Title: Plasma sterols and oxysterols in human patients across stages of nonalcoholic fatty liver disease

Blood plasma was collected during surgery from adult patients whose liver biopsies were graded as normal, simple steatosis, nonalcoholic steatohepatitis (NASH) or cirrhosis. Sterols and oxysterols were measured by targeted mass spectrometry. These include intermediates of cholesterol synthesis, plant sterols absorbed from the diet, and oxidised cholesterol products, some of which are early steps in bile acid synthesis.

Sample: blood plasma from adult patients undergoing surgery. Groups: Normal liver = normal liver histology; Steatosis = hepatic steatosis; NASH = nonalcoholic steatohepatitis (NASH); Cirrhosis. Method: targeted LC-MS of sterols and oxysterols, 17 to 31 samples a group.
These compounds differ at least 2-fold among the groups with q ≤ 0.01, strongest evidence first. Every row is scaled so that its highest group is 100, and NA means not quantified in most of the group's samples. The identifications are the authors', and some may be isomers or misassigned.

Compound	Normal liver	Steatosis	NASH	Cirrhosis
7alpha-Hydroxy-3-oxo-4-cholestene	82	100	91	7
14-Demethyl-14-dehydrolanosterol	59	84	100	16
7alpha-Hydroxycholesterol	69	83	100	27
6alpha-Hydroxycholestanol	50	40	50	100
7-Dehydrocholesterol	75	87	100	41
7alpha,27-Dihydroxycholesterol	83	83	100	46
Sitosterol	47	53	50	100
5alpha-Hydroxycholesterol	79	100	81	46
8-Dehydrocholesterol	63	82	100	41

7alpha-hydroxy-4-cholesten-3-one (C4), a blood marker of hepatic bile acid synthesis, is far lower in cirrhosis than in the other groups. The cholesterol synthesis intermediates 14-demethyl-14-dehydrolanosterol, 7-dehydrocholesterol and 8-dehydrocholesterol are also lowest in cirrhosis, while the plant sterol sitosterol and 6alpha-hydroxycholestanol are highest there. Patients came from surgical settings, so differences in diet, body weight and medication between diagnostic groups may contribute.